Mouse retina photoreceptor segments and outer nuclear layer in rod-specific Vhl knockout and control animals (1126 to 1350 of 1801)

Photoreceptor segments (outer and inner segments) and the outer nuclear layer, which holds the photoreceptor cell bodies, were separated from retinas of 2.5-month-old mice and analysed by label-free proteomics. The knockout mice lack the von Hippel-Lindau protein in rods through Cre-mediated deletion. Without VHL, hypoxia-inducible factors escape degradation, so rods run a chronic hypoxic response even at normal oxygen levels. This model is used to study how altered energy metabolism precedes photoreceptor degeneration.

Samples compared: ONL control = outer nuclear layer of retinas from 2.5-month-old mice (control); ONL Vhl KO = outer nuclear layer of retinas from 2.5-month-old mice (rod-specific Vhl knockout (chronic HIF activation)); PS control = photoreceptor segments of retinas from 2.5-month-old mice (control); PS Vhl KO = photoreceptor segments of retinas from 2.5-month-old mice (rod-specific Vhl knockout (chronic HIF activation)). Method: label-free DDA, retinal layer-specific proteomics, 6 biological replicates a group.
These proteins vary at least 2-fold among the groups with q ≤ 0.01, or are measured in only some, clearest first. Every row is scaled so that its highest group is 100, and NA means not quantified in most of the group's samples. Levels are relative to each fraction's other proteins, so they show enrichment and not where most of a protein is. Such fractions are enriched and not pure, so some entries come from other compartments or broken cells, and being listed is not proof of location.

gene,name,ONL control,ONL Vhl KO,PS control,PS Vhl KO
Plch2,"1-phosphatidylinositol 4,5-bisphosphate phosphodiesterase eta-2",100,81,54,28
Sympk,Symplekin,31,35,100,71
Gpkow,G-patch domain and KOW motifs-containing protein,100,91,35,40
Klhl36,Kelch-like protein 36,100,99,47,36
Smu1,WD40 repeat-containing protein SMU1,100,91,24,19
Eef1g,Elongation factor 1-gamma,51,37,88,100
Stt3a,Dolichyl-diphosphooligosaccharide--protein glycosyltransferase subunit STT3A,15,23,48,100
Zmpste24,CAAX prenyl protease 1 homolog,100,70,27,27
Cttn,Src substrate cortactin,84,100,32,37
Gna13,Guanine nucleotide-binding protein subunit alpha-13,100,91,31,33
Ppp1r3g,Protein phosphatase 1 regulatory subunit 3G,9,30,14,100
Hint3,Adenosine 5'-monophosphoramidase HINT3,22,33,77,100
Nup98,Nuclear pore complex protein Nup98-Nup96,100,82,23,29
Eif2b5,Translation initiation factor eIF2B subunit epsilon,36,31,100,93
Fam161a,Protein FAM161A,12,32,88,100
Usp10,Ubiquitin carboxyl-terminal hydrolase 10,45,37,100,98
Tmpo,"Lamina-associated polypeptide 2, isoforms alpha/zeta",91,100,33,22
Pum1,Pumilio homolog 1,20,NA,100,84
Rrp1b,Ribosomal RNA processing protein 1 homolog B,94,100,30,52
Guca1b,Guanylyl cyclase-activating protein 2,28,22,100,57
Fasn,Fatty acid synthase,100,93,37,36
Ppif,"Peptidyl-prolyl cis-trans isomerase F, mitochondrial",18,31,100,77
Optn,Optineurin,33,43,100,96
Rbmx2,"RNA-binding motif protein, X-linked 2",100,65,19,NA
Tln2,Talin-2,51,41,100,89
Cdk9,Cyclin-dependent kinase 9,89,100,20,43
Ermn,Ermin,NA,12,77,100
Atp2b1,Plasma membrane calcium-transporting ATPase 1,95,100,32,41
Mrps9,Small ribosomal subunit protein uS9m,32,24,100,68
Shmt2,"Serine hydroxymethyltransferase, mitochondrial",27,23,100,75
Snta1,Alpha-1-syntrophin,100,NA,30,29
Eif5b,Eukaryotic translation initiation factor 5B,27,23,91,100
Actr10,Actin-related protein 10,41,31,100,78
Lsm12,Protein LSM12,32,43,90,100
Ufd1,Ubiquitin recognition factor in ER-associated degradation protein 1,100,94,38,32
Tamm41,"Phosphatidate cytidylyltransferase, mitochondrial",29,38,90,100
Syngr1,Synaptogyrin-1,96,100,25,21
Golga3,Golgin subfamily A member 3,23,20,100,30
Hdgf,Hepatoma-derived growth factor,100,100,30,34
Cdkn1b,Cyclin-dependent kinase inhibitor 1B,66,100,22,33
Znf385a,Zinc finger protein 385A,70,100,26,34
Gfpt1,Glutamine--fructose-6-phosphate aminotransferase [isomerizing] 1,44,26,92,100
Reep6,Receptor expression-enhancing protein 6,35,30,100,82
Gnao1,Guanine nucleotide-binding protein G(o) subunit alpha,100,100,43,41
Thoc3,THO complex subunit 3,100,37,12,23
Xpo5,Exportin-5,100,90,35,42
Nufip2,FMR1-interacting protein NUFIP2,26,24,77,100
Iars1,"Isoleucine--tRNA ligase, cytoplasmic",49,41,90,100
Prkaca,cAMP-dependent protein kinase catalytic subunit alpha,68,100,32,36
Rpsa,Small ribosomal subunit protein uS2,45,43,100,96
Caprin1,Caprin-1,41,45,83,100
Pdxk,Pyridoxal kinase,78,100,34,33
Nhp2,H/ACA ribonucleoprotein complex subunit 2,90,100,17,NA
Dazap1,DAZ-associated protein 1,99,100,33,38
Pgm2,Phosphopentomutase,100,100,25,48
Rplp0,Large ribosomal subunit protein uL10,47,42,96,100
Eif4a1,Eukaryotic initiation factor 4A-I,44,50,97,100
Lamtor1,Ragulator complex protein LAMTOR1,65,100,29,12
Crot,Peroxisomal carnitine O-octanoyltransferase,100,86,38,29
Slc12a6,Solute carrier family 12 member 6,86,100,29,37
Slc25a23,Mitochondrial adenyl nucleotide antiporter SLC25A23,31,23,100,93
Camk1d,Calcium/calmodulin-dependent protein kinase type 1D,35,35,100,100
Eif3c,Eukaryotic translation initiation factor 3 subunit C,51,40,91,100
Micu3,"Calcium uptake protein 3, mitochondrial",15,44,96,100
Tma7,Translation machinery-associated protein 7,75,100,27,28
Ift25,Intraflagellar transport protein 25 homolog,26,62,92,100
Rps23,Small ribosomal subunit protein uS12,41,38,90,100
Ndufb4,NADH dehydrogenase [ubiquinone] 1 beta subcomplex subunit 4,16,16,100,59
Ezr,Ezrin,33,43,81,100
Fmr1,Fragile X messenger ribonucleoprotein 1,43,33,100,97
Aldh6a1,"Methylmalonate-semialdehyde/malonate-semialdehyde dehydrogenase [acylating], mitochondrial",100,94,27,28
Cpsf1,Cleavage and polyadenylation specificity factor subunit 1,100,93,38,30
Larp1,La-related protein 1,39,20,100,67
Slc25a22,Mitochondrial glutamate carrier 1,31,24,75,100
Kif3a,Kinesin-like protein KIF3A,46,39,100,96
Mlf2,Myeloid leukemia factor 2,36,35,100,89
Rnaseh2b,Ribonuclease H2 subunit B,100,83,NA,25
Rps13,Small ribosomal subunit protein uS15,42,39,100,98
Ift122,Intraflagellar transport protein 122 homolog,100,98,50,39
Cds1,Phosphatidate cytidylyltransferase 1,100,98,35,34
Rgs6,Regulator of G-protein signaling 6,89,100,29,28
Rax,Retinal homeobox protein Rx,67,100,51,10
Isoc1,Isochorismatase domain-containing protein 1,100,85,NA,9
Slc1a2,Excitatory amino acid transporter 2,89,100,38,41
Rps2,Small ribosomal subunit protein uS5,41,45,100,95
Podxl,Podocalyxin,35,32,83,100
Gatd3,"Glutamine amidotransferase-like class 1 domain-containing protein 3, mitochondrial",51,45,100,94
Rps11,Small ribosomal subunit protein uS17,42,46,86,100
Naa10,N-alpha-acetyltransferase 10,50,35,87,100
Septin5,Septin-5,100,68,22,26
Cdc40,Pre-mRNA-processing factor 17,92,100,48,30
Wdr35,WD repeat-containing protein 35,33,29,100,100
Nat10,RNA cytidine acetyltransferase,93,100,37,42
Numa1,Nuclear mitotic apparatus protein 1,92,100,48,43
Atp6v0d1,V-type proton ATPase subunit d 1,50,100,20,15
Sag,S-arrestin,51,40,99,100
Vax2,Ventral anterior homeobox 2,100,99,41,28
Nme2,Nucleoside diphosphate kinase B,39,38,85,100
Fiz1,Flt3-interacting zinc finger protein 1,100,83,21,22
Pank4,4'-phosphopantetheine phosphatase,55,36,100,94
Cherp,Calcium homeostasis endoplasmic reticulum protein,96,100,36,48
Rpl12,Large ribosomal subunit protein uL11,36,43,100,90
Eif2b1,Translation initiation factor eIF2B subunit alpha,30,34,93,100
Snx2,Sorting nexin-2,97,100,28,48
Igsf8,Immunoglobulin superfamily member 8,85,100,36,15
Aftph,Aftiphilin,95,100,33,36
Btf3l4,Transcription factor BTF3 homolog 4,40,42,100,87
Uba2,SUMO-activating enzyme subunit 2,97,100,37,40
Trmt5,tRNA (guanine(37)-N(1))-methyltransferase,100,97,35,43
Ulk3,Serine/threonine-protein kinase ULK3,39,24,100,81
Rps12,Small ribosomal subunit protein eS12,34,46,100,92
B9d1,B9 domain-containing protein 1,21,27,100,100
Tfrc,Transferrin receptor protein 1,100,93,31,31
Slc6a11,Sodium- and chloride-dependent GABA transporter 3,100,89,28,32
Rcn1,Reticulocalbin-1,100,93,NA,16
Rars1,"Arginine--tRNA ligase, cytoplasmic",54,45,100,92
Pdk1,"[Pyruvate dehydrogenase (acetyl-transferring)] kinase isozyme 1, mitochondrial",12,41,83,100
Nop2,28S rRNA (cytosine-C(5))-methyltransferase,87,100,27,NA
Sec11c,Signal peptidase complex catalytic subunit SEC11C,100,81,28,27
Qars1,Glutamine--tRNA ligase,55,45,100,97
Larp4,La-related protein 4,32,31,91,100
Vamp2,Vesicle-associated membrane protein 2,83,100,26,35
Scgn,Secretagogin,86,100,34,44
Mars1,"Methionine--tRNA ligase, cytoplasmic",37,43,90,100
Eif4a2,Eukaryotic initiation factor 4A-II,43,47,100,92
Psmb3,Proteasome subunit beta type-3,49,38,100,80
Galm,Galactose mutarotase,88,100,33,44
Dync2h1,Cytoplasmic dynein 2 heavy chain 1,44,48,100,91
Slc2a3,"Solute carrier family 2, facilitated glucose transporter member 3",9,57,9,100
Cggbp1,CGG triplet repeat-binding protein 1,36,100,19,10
Vps26b,Vacuolar protein sorting-associated protein 26B,100,96,32,45
Gtf3c2,General transcription factor 3C polypeptide 2,94,100,22,44
Rdh13,Retinol dehydrogenase 13,22,NA,100,74
Sumo1,Small ubiquitin-related modifier 1,91,100,42,43
Crybb2,Beta-crystallin B2,16,12,100,62
Blmh,Bleomycin hydrolase,47,41,100,89
Rpap3,RNA polymerase II-associated protein 3,37,28,80,100
Cnnm4,Metal transporter CNNM4,50,29,88,100
Taf7,Transcription initiation factor TFIID subunit 7,95,100,27,29
Ide,Insulin-degrading enzyme,51,44,100,90
Gpatch11,G patch domain-containing protein 11,89,100,11,NA
Psmg2,Proteasome assembly chaperone 2,91,100,32,76
Khdrbs1,"KH domain-containing, RNA-binding, signal transduction-associated protein 1",94,100,39,43
Cdyl,Chromodomain Y-like protein,85,100,23,NA
Mrpl3,Large ribosomal subunit protein uL3m,21,NA,93,100
Os9,Protein OS-9,100,72,24,40
Atp6v0a1,V-type proton ATPase 116 kDa subunit a 1,100,88,38,30
Rps16,Small ribosomal subunit protein uS9,30,44,100,88
Dynlrb1,Dynein light chain roadblock-type 1,32,40,100,89
Aak1,AP2-associated protein kinase 1,45,44,100,92
Clic6,Chloride intracellular channel protein 6,40,29,90,100
Cfap36,Cilia- and flagella-associated protein 36,20,24,100,91
Arhgap10,Rho GTPase-activating protein 10,82,100,45,40
Dcps,m7GpppX diphosphatase,88,100,49,43
Rpl3,Large ribosomal subunit protein uL3,40,39,92,100
Rpl35a,Large ribosomal subunit protein eL33,39,51,85,100
Znf24,Zinc finger protein 24,100,77,33,28
Pip5k1c,Phosphatidylinositol 4-phosphate 5-kinase type-1 gamma,37,33,82,100
Cpsf2,Cleavage and polyadenylation specificity factor subunit 2,100,91,21,22
Snrpb,Small nuclear ribonucleoprotein-associated protein B,38,100,21,18
Crnkl1,Crooked neck-like protein 1,87,100,37,35
Cars1,"Cysteine--tRNA ligase, cytoplasmic",36,45,84,100
Vat1,Synaptic vesicle membrane protein VAT-1 homolog,94,100,23,28
Rab5b,Ras-related protein Rab-5B,31,31,100,88
Adss1,Adenylosuccinate synthetase isozyme 1,100,79,40,36
Bub3,Mitotic checkpoint protein BUB3,100,99,38,29
Abca8a,ABC-type organic anion transporter ABCA8A,65,100,22,33
Eefsec,Selenocysteine-specific elongation factor,85,100,32,19
Ubxn7,UBX domain-containing protein 7,100,79,48,32
Wdr54,WD repeat-containing protein 54,48,39,100,89
Vapb,Vesicle-associated membrane protein-associated protein B,36,44,89,100
Zfp37,Zinc finger protein 37,87,100,36,35
Dctn2,Dynactin subunit 2,40,52,100,88
Ahcy,Adenosylhomocysteinase,100,91,54,47
Brd2,Bromodomain-containing protein 2,83,100,16,42
Rpl14,Large ribosomal subunit protein eL14,48,45,100,96
Mcee,"Methylmalonyl-CoA epimerase, mitochondrial",21,NA,100,54
Kdsr,3-ketodihydrosphingosine reductase,100,80,55,30
Abhd16a,Phosphatidylserine lipase ABHD16A,34,35,91,100
Crabp1,Cellular retinoic acid-binding protein 1,100,95,26,38
Kdm1a,Lysine-specific histone demethylase 1A,100,93,47,36
Fam120c,Constitutive coactivator of PPAR-gamma-like protein 2,36,32,81,100
Rrp1,Ribosomal RNA processing protein 1 homolog A,100,85,32,31
Srpk2,SRSF protein kinase 2,32,37,100,88
Eif3a,Eukaryotic translation initiation factor 3 subunit A,51,43,100,95
Etfa,"Electron transfer flavoprotein subunit alpha, mitochondrial",52,42,100,96
Nelfcd,Negative elongation factor D,50,25,100,63
Rxra,Retinoic acid receptor RXR-alpha,100,63,30,NA
Ptrh2,"Peptidyl-tRNA hydrolase 2, mitochondrial",30,33,100,75
Klc3,Kinesin light chain 3,19,26,100,69
Lsm6,U6 snRNA-associated Sm-like protein LSm6,56,100,22,21
Znf281,Zinc finger protein 281,75,100,NA,20
Rbbp5,Retinoblastoma-binding protein 5,100,87,35,36
Cltb,Clathrin light chain B,99,100,28,33
Ubap2l,Ubiquitin-associated protein 2-like,38,36,100,99
Acss2,"Acetyl-coenzyme A synthetase, cytoplasmic",87,100,32,38
Coro2b,Coronin-2B,100,62,29,19
Fam162a,Protein FAM162A,25,40,100,100
Pbrm1,Protein polybromo-1,39,39,100,35
Fbxo22,F-box only protein 22,100,82,20,28
Cav1,Caveolin-1,100,78,33,23
Eif2a,Eukaryotic translation initiation factor 2A,41,44,100,99
Cxxc1,CXXC-type zinc finger protein 1,100,77,18,31
Taf9,Transcription initiation factor TFIID subunit 9,100,85,19,NA
Tpr,Nucleoprotein TPR,96,100,52,43
Eef1b,Elongation factor 1-beta,59,39,99,100
Ago2,Protein argonaute-2,56,49,100,95
Ptp4a2,Protein tyrosine phosphatase type IVA 2,25,35,100,90
Pdlim5,PDZ and LIM domain protein 5,100,85,30,45
Calu,Calumenin,100,99,47,48
Mpdz,Multiple PDZ domain protein,100,82,37,41
Luc7l,Putative RNA-binding protein Luc7-like 1,100,60,42,27
Nme1,Nucleoside diphosphate kinase A,50,50,97,100
Rpl34,Large ribosomal subunit protein eL34,38,52,82,100
Ctbp1,C-terminal-binding protein 1,100,100,34,35
Eif4e,Eukaryotic translation initiation factor 4E,49,50,100,100
Picalm,Phosphatidylinositol-binding clathrin assembly protein,100,84,24,24
Gys1,"Glycogen [starch] synthase, muscle",100,91,21,47
Rpn1,Dolichyl-diphosphooligosaccharide--protein glycosyltransferase subunit 1,50,44,92,100
Rpl11,Large ribosomal subunit protein uL5,41,43,84,100
Pdk3,"[Pyruvate dehydrogenase (acetyl-transferring)] kinase isozyme 3, mitochondrial",23,8,100,84
Hacd2,Very-long-chain (3R)-3-hydroxyacyl-CoA dehydratase 2,68,100,26,34
Pfkl,"ATP-dependent 6-phosphofructokinase, liver type",31,42,59,100
Isca2,"Iron-sulfur cluster assembly 2 homolog, mitochondrial",36,51,81,100
Pym1,Partner of Y14 and mago,31,NA,84,100